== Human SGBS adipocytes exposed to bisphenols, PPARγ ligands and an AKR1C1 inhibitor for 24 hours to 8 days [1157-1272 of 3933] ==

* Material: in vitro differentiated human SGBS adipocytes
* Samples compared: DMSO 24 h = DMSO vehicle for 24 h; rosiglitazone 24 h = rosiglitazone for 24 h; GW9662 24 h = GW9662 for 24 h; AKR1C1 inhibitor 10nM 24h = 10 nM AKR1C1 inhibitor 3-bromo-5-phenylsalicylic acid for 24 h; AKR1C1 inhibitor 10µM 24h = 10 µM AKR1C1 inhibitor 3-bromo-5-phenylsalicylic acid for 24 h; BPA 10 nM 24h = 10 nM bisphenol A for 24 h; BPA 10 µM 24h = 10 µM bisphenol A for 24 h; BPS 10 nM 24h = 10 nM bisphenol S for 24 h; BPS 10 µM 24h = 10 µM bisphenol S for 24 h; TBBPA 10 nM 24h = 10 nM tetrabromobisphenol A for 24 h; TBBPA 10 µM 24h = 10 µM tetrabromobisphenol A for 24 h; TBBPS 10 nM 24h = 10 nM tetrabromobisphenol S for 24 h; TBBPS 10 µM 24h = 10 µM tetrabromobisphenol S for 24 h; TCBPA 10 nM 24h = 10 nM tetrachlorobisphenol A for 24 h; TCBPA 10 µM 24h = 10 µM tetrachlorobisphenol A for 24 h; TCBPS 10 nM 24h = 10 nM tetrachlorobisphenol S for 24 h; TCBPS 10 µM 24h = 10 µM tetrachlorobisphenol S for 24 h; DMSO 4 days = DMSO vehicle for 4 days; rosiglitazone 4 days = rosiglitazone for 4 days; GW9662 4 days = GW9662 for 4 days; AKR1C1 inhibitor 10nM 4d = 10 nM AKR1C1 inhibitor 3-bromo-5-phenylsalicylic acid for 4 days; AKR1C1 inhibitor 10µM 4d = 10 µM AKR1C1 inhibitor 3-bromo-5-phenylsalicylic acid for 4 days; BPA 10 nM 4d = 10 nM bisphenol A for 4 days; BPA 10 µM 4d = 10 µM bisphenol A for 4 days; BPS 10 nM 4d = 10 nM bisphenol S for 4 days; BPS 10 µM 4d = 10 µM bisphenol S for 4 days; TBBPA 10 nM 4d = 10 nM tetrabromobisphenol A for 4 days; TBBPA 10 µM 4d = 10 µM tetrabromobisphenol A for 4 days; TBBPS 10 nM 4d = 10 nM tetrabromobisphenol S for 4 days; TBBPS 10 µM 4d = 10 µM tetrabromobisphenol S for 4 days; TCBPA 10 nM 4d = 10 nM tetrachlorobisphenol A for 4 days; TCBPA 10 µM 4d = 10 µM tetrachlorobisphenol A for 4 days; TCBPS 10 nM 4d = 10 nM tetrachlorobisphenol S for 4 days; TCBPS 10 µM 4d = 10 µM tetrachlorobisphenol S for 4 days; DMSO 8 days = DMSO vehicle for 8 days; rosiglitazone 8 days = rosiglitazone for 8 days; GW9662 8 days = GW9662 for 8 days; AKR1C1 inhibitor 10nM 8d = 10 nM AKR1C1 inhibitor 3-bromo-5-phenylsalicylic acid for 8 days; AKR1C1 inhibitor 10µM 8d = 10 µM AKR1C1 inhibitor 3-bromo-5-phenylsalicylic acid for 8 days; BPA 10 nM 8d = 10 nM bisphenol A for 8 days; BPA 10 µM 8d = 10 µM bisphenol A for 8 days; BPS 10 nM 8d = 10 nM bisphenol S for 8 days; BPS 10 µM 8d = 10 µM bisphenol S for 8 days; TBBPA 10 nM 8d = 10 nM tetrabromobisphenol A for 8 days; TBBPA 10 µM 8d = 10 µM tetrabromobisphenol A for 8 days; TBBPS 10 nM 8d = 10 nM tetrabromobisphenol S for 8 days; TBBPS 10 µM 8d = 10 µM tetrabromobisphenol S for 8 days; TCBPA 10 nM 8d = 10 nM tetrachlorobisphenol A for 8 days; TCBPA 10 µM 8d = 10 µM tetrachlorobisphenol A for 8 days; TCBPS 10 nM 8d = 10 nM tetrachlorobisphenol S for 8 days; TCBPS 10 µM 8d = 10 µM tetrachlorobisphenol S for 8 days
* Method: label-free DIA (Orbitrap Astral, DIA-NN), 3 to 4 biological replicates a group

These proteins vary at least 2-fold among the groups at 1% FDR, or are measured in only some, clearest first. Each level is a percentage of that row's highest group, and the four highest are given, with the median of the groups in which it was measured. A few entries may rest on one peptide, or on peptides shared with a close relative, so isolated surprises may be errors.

gene,description,levels
SPTLC2,Serine palmitoyltransferase 2,"TBBPA 10 µM 8d (100), AKR1C1 inhibitor 10nM 24h (82), TCBPA 10 µM 24h (80), BPS 10 nM 24h (80), median of 51 (57)"
TMED7,Transmembrane emp24 domain-containing protein 7,"TBBPA 10 µM 8d (100), TCBPA 10 µM 8d (68), TBBPA 10 µM 4d (59), TCBPA 10 µM 4d (57), median of 51 (46)"
UBA7,Ubiquitin-like modifier-activating enzyme 7,"rosiglitazone 4 days (100), TCBPS 10 µM 8d (97), rosiglitazone 8 days (94), TCBPA 10 nM 8d (93), median of 51 (84)"
ST6GALNAC4,"Alpha-N-acetyl-neuraminyl-2,3-beta-galactosyl-1,3-N-acetyl-galactosaminide alpha-2,6-sialyltransferase","DMSO 24 h (100), BPA 10 nM 24h (87), AKR1C1 inhibitor 10nM 24h (83), BPS 10 nM 24h (83), median of 51 (67)"
NT5E,5'-nucleotidase,"TBBPA 10 µM 8d (100), AKR1C1 inhibitor 10nM 24h (87), AKR1C1 inhibitor 10µM 24h (81), BPS 10 nM 8d (59), median of 51 (39)"
RNH1,Ribonuclease inhibitor,"TBBPA 10 µM 8d (100), TCBPA 10 µM 8d (79), TBBPA 10 µM 4d (70), TCBPA 10 µM 4d (68), median of 51 (52)"
P2RX6,P2X purinoceptor 6,"BPS 10 µM 8d (100), AKR1C1 inhibitor 10nM 8d (99), BPA 10 nM 4d (97), AKR1C1 inhibitor 10µM 8d (96), median of 51 (77)"
MTARC2,Mitochondrial amidoxime reducing component 2,"TBBPS 10 µM 4d (100), TBBPS 10 µM 8d (86), TCBPS 10 µM 4d (85), TCBPA 10 nM 24h (81), median of 51 (70)"
SLC33A1,Acetyl-coenzyme A transporter 1,"TBBPA 10 µM 8d (100), TCBPA 10 µM 8d (75), TCBPA 10 µM 4d (60), TBBPA 10 µM 4d (60), median of 51 (48)"
HNMT,Histamine N-methyltransferase,"DMSO 8 days (100), TCBPS 10 nM 8d (99), TCBPA 10 nM 8d (94), TBBPS 10 nM 8d (91), median of 51 (58)"
TRARG1,Trafficking regulator of GLUT4 1,"TBBPA 10 nM 4d (100), DMSO 24 h (98), AKR1C1 inhibitor 10nM 8d (97), GW9662 4 days (96), median of 51 (81)"
GSTM1,Glutathione S-transferase Mu 1,"TBBPS 10 µM 8d (100), rosiglitazone 8 days (90), TCBPS 10 µM 8d (85), TCBPS 10 nM 8d (71), median of 51 (55)"
SLC47A1,Multidrug and toxin extrusion protein 1,"BPA 10 µM 8d (100), rosiglitazone 8 days (90), BPA 10 nM 8d (82), TCBPS 10 nM 8d (78), median of 51 (49)"
POFUT1,GDP-fucose protein O-fucosyltransferase 1,"BPA 10 µM 8d (100), TBBPA 10 nM 8d (99), BPS 10 nM 8d (98), BPA 10 nM 8d (98), median of 51 (88)"
HDHD5,Haloacid dehalogenase-like hydrolase domain-containing 5,"rosiglitazone 8 days (100), TCBPS 10 µM 8d (95), TBBPS 10 µM 8d (90), TBBPA 10 nM 4d (90), median of 51 (78)"
MICALL1,MICAL-like protein 1,"DMSO 8 days (100), BPA 10 µM 8d (93), TCBPA 10 nM 8d (92), TBBPS 10 nM 8d (92), median of 51 (59)"
DTX3L,E3 ubiquitin-protein ligase DTX3L,"rosiglitazone 8 days (100), rosiglitazone 4 days (99), rosiglitazone 24 h (92), TCBPA 10 µM 8d (75), median of 51 (59)"
MRPL43,Large ribosomal subunit protein mL43,"AKR1C1 inhibitor 10µM 8d (100), TCBPS 10 µM 8d (97), BPS 10 µM 8d (95), GW9662 8 days (93), median of 51 (83)"
POGLUT2,Protein O-glucosyltransferase 2,"TCBPA 10 µM 4d (100), BPA 10 µM 24h (98), AKR1C1 inhibitor 10nM 24h (97), TCBPA 10 µM 24h (96), median of 51 (83)"
MRPL48,Large ribosomal subunit protein mL48,"TBBPS 10 nM 4d (100), TBBPS 10 µM 4d (100), rosiglitazone 4 days (99), GW9662 8 days (99), median of 51 (87)"
MOCS1,Molybdenum cofactor biosynthesis protein 1,"rosiglitazone 8 days (100), TCBPS 10 nM 8d (85), TBBPS 10 nM 8d (85), TCBPS 10 µM 8d (84), median of 51 (65)"
CD99,CD99 antigen,"TBBPA 10 µM 8d (100), TCBPA 10 µM 4d (72), DMSO 4 days (64), TCBPA 10 nM 4d (62), median of 51 (36)"
PMM1,Phosphomannomutase 1,"TCBPS 10 µM 8d (100), TCBPS 10 µM 4d (98), TBBPS 10 µM 4d (95), TBBPS 10 nM 8d (91), median of 51 (72)"
PI4KB,Phosphatidylinositol 4-kinase beta,"rosiglitazone 24 h (100), rosiglitazone 8 days (98), TCBPS 10 µM 8d (94), BPS 10 µM 8d (92), median of 51 (78)"
SERPINE1,Plasminogen activator inhibitor 1,"AKR1C1 inhibitor 10nM 24h (100), AKR1C1 inhibitor 10µM 24h (85), TCBPA 10 µM 24h (79), BPS 10 nM 24h (74), median of 51 (54)"
CHPF,Chondroitin sulfate synthase 2,"TBBPA 10 µM 4d (100), TCBPA 10 µM 4d (95), TCBPA 10 µM 8d (93), TCBPA 10 nM 24h (87), median of 51 (61)"
PLSCR3,Phospholipid scramblase 3,"TBBPA 10 µM 8d (100), BPA 10 nM 8d (100), TCBPS 10 nM 8d (92), BPS 10 nM 8d (89), median of 51 (59)"
ITGB5,Integrin beta-5,"TBBPA 10 µM 8d (100), BPA 10 µM 8d (82), BPA 10 nM 8d (81), DMSO 8 days (77), median of 51 (55)"
FRMD8,FERM domain-containing protein 8,"TCBPA 10 nM 8d (100), AKR1C1 inhibitor 10nM 8d (95), DMSO 8 days (93), TBBPS 10 nM 8d (93), median of 51 (76)"
ARL6IP1,ADP-ribosylation factor-like protein 6-interacting protein 1,"TBBPA 10 µM 8d (100), TBBPS 10 µM 4d (83), rosiglitazone 8 days (80), TBBPS 10 µM 8d (76), median of 51 (54)"
ERP44,Endoplasmic reticulum resident protein 44,"BPS 10 µM 24h (100), DMSO 24 h (100), BPS 10 nM 24h (99), TBBPS 10 nM 24h (98), median of 51 (90)"
IGSF8,Immunoglobulin superfamily member 8,"TBBPA 10 µM 8d (100), TBBPA 10 nM 8d (97), TBBPS 10 nM 8d (94), BPS 10 nM 8d (93), median of 51 (67)"
FKBP7,Peptidyl-prolyl cis-trans isomerase FKBP7,"AKR1C1 inhibitor 10nM 24h (100), BPA 10 nM 24h (99), rosiglitazone 24 h (98), DMSO 24 h (98), median of 51 (65)"
NXN,Nucleoredoxin,"TBBPA 10 µM 8d (100), TBBPA 10 µM 4d (89), TCBPA 10 µM 4d (82), TCBPA 10 µM 8d (82), median of 51 (68)"
SLC20A2,Sodium-dependent phosphate transporter 2,"rosiglitazone 24 h (100), DMSO 24 h (93), GW9662 24 h (88), BPS 10 µM 24h (87), median of 51 (49)"
H3-3A,Histone H3.3,"TBBPA 10 µM 8d (100), AKR1C1 inhibitor 10nM 24h (31), BPS 10 nM 8d (31), AKR1C1 inhibitor 10nM 8d (29), median of 51 (18)"
BTD,Biotinidase,"BPA 10 µM 8d (100), AKR1C1 inhibitor 10nM 8d (87), AKR1C1 inhibitor 10µM 8d (87), DMSO 8 days (78), median of 51 (71)"
TMEM192,Transmembrane protein 192,"TBBPA 10 µM 8d (100), TCBPS 10 nM 8d (66), TBBPA 10 nM 8d (64), BPA 10 nM 8d (63), median of 51 (50)"
ALDH3B1,Aldehyde dehydrogenase family 3 member B1,"BPA 10 nM 8d (100), BPS 10 nM 8d (87), GW9662 8 days (84), TCBPA 10 nM 8d (82), median of 51 (55)"
CRELD1,Protein disulfide isomerase CRELD1,"TBBPA 10 µM 8d (100), TBBPA 10 µM 4d (76), DMSO 4 days (65), TCBPA 10 µM 8d (63), median of 51 (32)"
COL16A1,Collagen alpha-1(XVI) chain,"BPA 10 nM 8d (100), BPS 10 nM 8d (95), BPA 10 nM 4d (94), TBBPS 10 nM 4d (88), median of 51 (62)"
DHX15,ATP-dependent RNA helicase DHX15,"DMSO 24 h (100), TCBPS 10 µM 24h (96), TBBPS 10 µM 24h (95), rosiglitazone 24 h (95), median of 51 (79)"
ACAD11,Acyl-CoA dehydrogenase family member 11,"rosiglitazone 8 days (100), TBBPS 10 µM 8d (83), TCBPS 10 µM 8d (78), rosiglitazone 4 days (69), median of 51 (50)"
GFOD1,Glucose-fructose oxidoreductase domain-containing protein 1,"rosiglitazone 8 days (100), rosiglitazone 4 days (99), TCBPS 10 µM 8d (98), AKR1C1 inhibitor 10µM 8d (96), median of 51 (68)"
EFNB1,Ephrin-B1,"rosiglitazone 4 days (100), TCBPS 10 µM 24h (96), rosiglitazone 24 h (96), TBBPS 10 µM 24h (95), median of 51 (67)"
ELOVL1,Very long chain fatty acid elongase 1,"rosiglitazone 8 days (100), DMSO 24 h (91), rosiglitazone 4 days (84), TCBPA 10 µM 24h (82), median of 51 (68)"
PRKCA,Protein kinase C alpha type,"TBBPA 10 µM 8d (100), TCBPA 10 µM 8d (84), AKR1C1 inhibitor 10nM 24h (83), TCBPA 10 µM 4d (82), median of 51 (67)"
FLOT1,Flotillin-1,"AKR1C1 inhibitor 10nM 24h (100), AKR1C1 inhibitor 10µM 24h (98), TBBPA 10 µM 8d (87), BPS 10 nM 8d (83), median of 51 (60)"
SRSF10,Serine/arginine-rich splicing factor 10,"AKR1C1 inhibitor 10µM 24h (100), AKR1C1 inhibitor 10nM 24h (94), TBBPS 10 µM 24h (87), DMSO 24 h (83), median of 51 (48)"
PSMB8,Proteasome subunit beta type-8,"TBBPA 10 µM 8d (100), TCBPA 10 µM 8d (90), DMSO 8 days (69), TCBPS 10 nM 8d (68), median of 51 (53)"
ABAT,"4-aminobutyrate aminotransferase, mitochondrial","TCBPA 10 nM 24h (100), TBBPA 10 µM 24h (97), GW9662 24 h (97), AKR1C1 inhibitor 10nM 24h (95), median of 51 (74)"
KLC2,Kinesin light chain 2,"TBBPS 10 µM 4d (100), TCBPS 10 µM 4d (94), TBBPS 10 µM 24h (91), TCBPS 10 µM 24h (89), median of 51 (74)"
TMED9,Transmembrane emp24 domain-containing protein 9,"TBBPA 10 µM 8d (100), DMSO 24 h (69), TCBPA 10 µM 8d (68), TBBPA 10 µM 4d (64), median of 51 (52)"
STEAP2,Metalloreductase STEAP2,"AKR1C1 inhibitor 10µM 24h (100), BPA 10 µM 24h (99), AKR1C1 inhibitor 10nM 24h (98), TCBPA 10 µM 24h (98), median of 51 (83)"
PRKAR1B,cAMP-dependent protein kinase type I-beta regulatory subunit,"rosiglitazone 8 days (100), TBBPS 10 µM 4d (96), TBBPS 10 µM 8d (91), rosiglitazone 4 days (89), median of 51 (61)"
TRAF3,TNF receptor-associated factor 3,"rosiglitazone 8 days (100), rosiglitazone 24 h (95), TCBPA 10 µM 8d (91), TBBPA 10 µM 8d (79), median of 51 (56)"
TSFM,"Elongation factor Ts, mitochondrial","rosiglitazone 4 days (100), rosiglitazone 8 days (95), BPS 10 µM 4d (93), TBBPS 10 nM 4d (93), median of 51 (86)"
MAPT,Microtubule-associated protein tau,"DMSO 8 days (100), GW9662 8 days (97), BPA 10 µM 8d (94), TBBPA 10 nM 8d (94), median of 51 (67)"
SYNPO,Synaptopodin,"BPS 10 µM 8d (100), DMSO 8 days (97), TCBPA 10 nM 8d (96), GW9662 8 days (93), median of 51 (79)"
TRAF3IP2,E3 ubiquitin ligase TRAF3IP2,"TBBPS 10 µM 4d (100), BPS 10 µM 24h (84), rosiglitazone 4 days (82), TCBPS 10 µM 4d (81), median of 51 (60)"
FLNA,Filamin-A,"TBBPA 10 µM 8d (100), AKR1C1 inhibitor 10nM 24h (73), BPA 10 nM 8d (72), AKR1C1 inhibitor 10nM 4d (71), median of 51 (61)"
RPAP1,RNA polymerase II-associated protein 1,"TCBPS 10 µM 8d (100), BPS 10 µM 8d (99), AKR1C1 inhibitor 10µM 8d (97), AKR1C1 inhibitor 10nM 8d (96), median of 51 (82)"
NEGR1,Neuronal growth regulator 1,"BPS 10 nM 8d (100), BPA 10 nM 8d (97), AKR1C1 inhibitor 10nM 8d (97), BPA 10 µM 8d (92), median of 51 (54)"
GPT2,Alanine aminotransferase 2,"TBBPS 10 µM 8d (100), TBBPS 10 µM 4d (99), rosiglitazone 8 days (87), rosiglitazone 4 days (86), median of 51 (64)"
ACACB,Acetyl-CoA carboxylase 2,"AKR1C1 inhibitor 10µM 8d (100), TCBPS 10 µM 8d (98), TBBPS 10 µM 8d (97), BPS 10 µM 8d (94), median of 51 (76)"
ACADM,"Medium-chain specific acyl-CoA dehydrogenase, mitochondrial","rosiglitazone 8 days (100), TBBPS 10 µM 8d (81), TCBPS 10 µM 8d (77), TBBPS 10 µM 4d (66), median of 51 (49)"
CDNF,Cerebral dopamine neurotrophic factor,"BPA 10 µM 8d (100), BPA 10 nM 8d (87), TBBPS 10 nM 8d (87), AKR1C1 inhibitor 10nM 8d (86), median of 51 (65)"
THEMIS2,Protein THEMIS2,"rosiglitazone 24 h (100), TCBPS 10 nM 24h (88), TCBPA 10 µM 24h (85), BPS 10 nM 24h (83), median of 51 (57)"
SGCE,Epsilon-sarcoglycan,"BPS 10 nM 8d (100), AKR1C1 inhibitor 10nM 8d (99), BPA 10 nM 8d (97), DMSO 8 days (96), median of 51 (69)"
ARHGEF10,Rho guanine nucleotide exchange factor 10,"TBBPA 10 µM 8d (100), DMSO 8 days (92), TCBPA 10 µM 8d (85), BPA 10 nM 8d (84), median of 51 (65)"
PSAP,Prosaposin,"TBBPA 10 µM 8d (100), TCBPA 10 nM 4d (86), BPA 10 nM 4d (84), GW9662 4 days (83), median of 51 (56)"
STARD13,StAR-related lipid transfer protein 13,"AKR1C1 inhibitor 10nM 8d (100), TCBPS 10 nM 8d (99), BPA 10 nM 8d (96), BPS 10 nM 8d (95), median of 51 (69)"
ITGA1,Integrin alpha-1,"TBBPA 10 µM 8d (100), rosiglitazone 8 days (69), TBBPA 10 µM 4d (64), DMSO 24 h (63), median of 51 (53)"
ACSS2,"Acetyl-coenzyme A synthetase, cytoplasmic","TCBPS 10 µM 8d (100), BPS 10 µM 8d (98), AKR1C1 inhibitor 10µM 8d (96), TCBPA 10 nM 8d (96), median of 51 (75)"
NAMPT,Nicotinamide phosphoribosyltransferase,"TCBPA 10 µM 8d (100), TBBPA 10 µM 8d (94), rosiglitazone 8 days (86), TBBPA 10 µM 4d (84), median of 51 (47)"
FRMD4A,FERM domain-containing protein 4A,"rosiglitazone 24 h (100), TCBPS 10 µM 24h (89), BPS 10 µM 24h (88), TBBPS 10 µM 24h (87), median of 51 (70)"
CDC42BPA,Serine/threonine-protein kinase MRCK alpha,"TBBPA 10 µM 8d (100), TCBPA 10 µM 8d (88), TCBPA 10 µM 4d (76), TBBPA 10 µM 4d (72), median of 51 (53)"
COX18,"Cytochrome c oxidase assembly protein COX18, mitochondrial","TCBPA 10 µM 4d (100), BPS 10 µM 24h (96), TCBPA 10 µM 8d (93), TCBPA 10 nM 24h (93), median of 51 (66)"
MGST3,"Glutathione S-transferase 3, mitochondrial","rosiglitazone 8 days (100), DMSO 24 h (81), rosiglitazone 24 h (74), GW9662 24 h (73), median of 51 (53)"
NDUFAF4,NADH dehydrogenase [ubiquinone] 1 alpha subcomplex assembly factor 4,"TBBPA 10 µM 24h (100), TCBPA 10 nM 24h (100), BPS 10 µM 24h (97), TCBPS 10 µM 24h (96), median of 51 (74)"
MRPL58,Large ribosomal subunit protein mL62,"TCBPS 10 µM 4d (100), TCBPS 10 µM 8d (99), TBBPS 10 nM 4d (99), GW9662 4 days (99), median of 51 (84)"
HSD3B7,3 beta-hydroxysteroid dehydrogenase type 7,"TBBPA 10 µM 8d (100), BPA 10 µM 8d (89), TCBPA 10 µM 8d (88), BPS 10 nM 8d (83), median of 51 (60)"
EPHA2,Ephrin type-A receptor 2,"TBBPA 10 µM 8d (100), TCBPA 10 µM 8d (71), TCBPA 10 µM 4d (56), TBBPA 10 µM 4d (53), median of 51 (34)"
UBQLN2,Ubiquilin-2,"BPA 10 nM 24h (100), BPS 10 µM 24h (98), TCBPS 10 nM 24h (86), DMSO 24 h (82), median of 51 (46)"
F3,Tissue factor,"TBBPA 10 µM 8d (100), TBBPA 10 nM 8d (78), DMSO 8 days (75), TCBPA 10 nM 8d (69), median of 51 (45)"
CKMT1A,"Creatine kinase U-type, mitochondrial","rosiglitazone 8 days (100), TBBPS 10 µM 8d (71), rosiglitazone 4 days (66), TCBPS 10 µM 8d (65), median of 51 (49)"
USP33,Ubiquitin carboxyl-terminal hydrolase 33,"rosiglitazone 24 h (100), rosiglitazone 8 days (94), DMSO 24 h (90), rosiglitazone 4 days (88), median of 51 (72)"
RIPOR1,Rho family-interacting cell polarization regulator 1,"TBBPA 10 µM 8d (100), TCBPA 10 µM 8d (93), BPS 10 nM 8d (84), TBBPS 10 nM 8d (83), median of 51 (61)"
CLIP1,CAP-Gly domain-containing linker protein 1,"TBBPA 10 µM 8d (100), TCBPA 10 µM 8d (88), TCBPA 10 µM 4d (75), TBBPA 10 µM 4d (74), median of 51 (52)"
ENPP1,Ectonucleotide pyrophosphatase/phosphodiesterase family member 1,"BPA 10 µM 8d (100), BPS 10 nM 8d (96), BPA 10 nM 8d (96), DMSO 8 days (89), median of 51 (58)"
SEC11A,Signal peptidase complex catalytic subunit SEC11A,"TBBPA 10 µM 8d (100), TCBPA 10 µM 8d (78), TCBPA 10 µM 4d (78), TBBPA 10 µM 4d (75), median of 51 (61)"
PLA2G2A,"Phospholipase A2, membrane associated","rosiglitazone 8 days (100), AKR1C1 inhibitor 10nM 8d (100), GW9662 8 days (95), AKR1C1 inhibitor 10µM 8d (73), median of 51 (46)"
NUDT14,Uridine diphosphate glucose pyrophosphatase NUDT14,"rosiglitazone 8 days (100), TBBPS 10 µM 8d (71), TCBPS 10 µM 8d (70), TCBPA 10 µM 8d (63), median of 51 (48)"
NEDD8,Ubiquitin-like protein NEDD8,"TBBPA 10 nM 24h (100), TBBPS 10 µM 24h (89), BPA 10 nM 24h (88), TCBPA 10 µM 24h (86), median of 51 (57)"
SHFL,Shiftless antiviral inhibitor of ribosomal frameshifting protein,"TBBPA 10 µM 8d (100), TCBPA 10 µM 8d (83), TBBPA 10 µM 4d (77), BPA 10 nM 8d (76), median of 51 (59)"
MPDZ,Multiple PDZ domain protein,"BPA 10 nM 8d (100), TCBPS 10 nM 8d (100), DMSO 8 days (97), TBBPS 10 nM 8d (96), median of 51 (61)"
LAMB1,Laminin subunit beta-1,"TBBPS 10 µM 24h (100), rosiglitazone 4 days (98), AKR1C1 inhibitor 10µM 24h (98), rosiglitazone 24 h (97), median of 51 (73)"
PLS3,Plastin-3,"TBBPA 10 µM 8d (100), BPA 10 nM 8d (87), TCBPA 10 µM 4d (85), DMSO 8 days (84), median of 51 (73)"
DNAJA1,DnaJ homolog subfamily A member 1,"rosiglitazone 24 h (100), rosiglitazone 8 days (96), DMSO 24 h (90), TBBPS 10 µM 24h (84), median of 51 (58)"
ACADS,"Short-chain specific acyl-CoA dehydrogenase, mitochondrial","rosiglitazone 8 days (100), TCBPS 10 µM 8d (96), TBBPS 10 µM 8d (96), BPS 10 µM 8d (88), median of 51 (70)"
TMCC1,Transmembrane and coiled-coil domains protein 1,"rosiglitazone 8 days (100), TBBPS 10 µM 8d (91), TBBPS 10 µM 4d (88), BPS 10 µM 4d (88), median of 51 (74)"
DHRS11,Dehydrogenase/reductase SDR family member 11,"rosiglitazone 8 days (100), TCBPS 10 µM 8d (79), TBBPS 10 µM 8d (74), AKR1C1 inhibitor 10µM 8d (67), median of 51 (49)"
RPL7L1,Ribosomal protein uL30-like,"AKR1C1 inhibitor 10µM 24h (100), AKR1C1 inhibitor 10nM 24h (91), TBBPS 10 µM 24h (48), TCBPS 10 µM 24h (45), median of 51 (30)"
TSPAN6,Tetraspanin-6,"TBBPS 10 µM 4d (100), BPS 10 µM 4d (97), TBBPA 10 nM 4d (95), TCBPA 10 nM 24h (93), median of 51 (78)"
SLC44A2,Choline transporter-like protein 2,"TBBPA 10 µM 8d (100), BPA 10 nM 8d (80), TCBPA 10 µM 8d (78), AKR1C1 inhibitor 10nM 8d (78), median of 51 (61)"
SCAF11,Protein SCAF11,"rosiglitazone 24 h (100), rosiglitazone 8 days (90), rosiglitazone 4 days (82), DMSO 24 h (82), median of 51 (58)"
ALDOA,Fructose-bisphosphate aldolase A,"TBBPS 10 µM 4d (100), TCBPS 10 µM 8d (96), TBBPS 10 µM 8d (93), TCBPS 10 µM 4d (93), median of 51 (78)"
COX19,Cytochrome c oxidase assembly protein COX19,"TBBPS 10 µM 8d (100), TBBPS 10 µM 4d (92), TCBPS 10 µM 4d (83), TCBPS 10 µM 8d (82), median of 51 (62)"
MEST,Mesoderm-specific transcript homolog protein,"TBBPA 10 µM 8d (100), TBBPA 10 µM 24h (90), TCBPA 10 nM 24h (86), GW9662 24 h (84), median of 51 (61)"
ANK3,Ankyrin-3,"rosiglitazone 8 days (100), TBBPS 10 µM 8d (75), TCBPS 10 µM 8d (69), rosiglitazone 4 days (69), median of 51 (42)"
SPATS2L,SPATS2-like protein,"TCBPA 10 µM 8d (100), TCBPA 10 µM 4d (94), TBBPA 10 µM 4d (92), rosiglitazone 24 h (77), median of 51 (59)"
WWTR1,WW domain-containing transcription regulator protein 1,"TBBPS 10 µM 4d (100), TCBPS 10 µM 4d (89), TCBPS 10 µM 24h (82), rosiglitazone 24 h (81), median of 51 (48)"
RRAGC,Ras-related GTP-binding protein C,"TBBPA 10 µM 8d (100), TCBPA 10 µM 8d (82), TBBPA 10 µM 4d (67), TCBPA 10 µM 4d (66), median of 51 (48)"
MAK16,Protein MAK16 homolog,"AKR1C1 inhibitor 10nM 24h (100), AKR1C1 inhibitor 10µM 24h (94), rosiglitazone 24 h (93), GW9662 24 h (85), median of 51 (56)"
ACSS3,"Acyl-CoA synthetase short-chain family member 3, mitochondrial","TCBPS 10 nM 8d (100), AKR1C1 inhibitor 10nM 8d (97), TBBPS 10 nM 8d (96), TBBPA 10 nM 8d (93), median of 51 (67)"
ANO10,Anoctamin-10,"TBBPA 10 µM 8d (100), AKR1C1 inhibitor 10µM 8d (73), TCBPA 10 µM 8d (72), BPS 10 µM 8d (72), median of 51 (61)"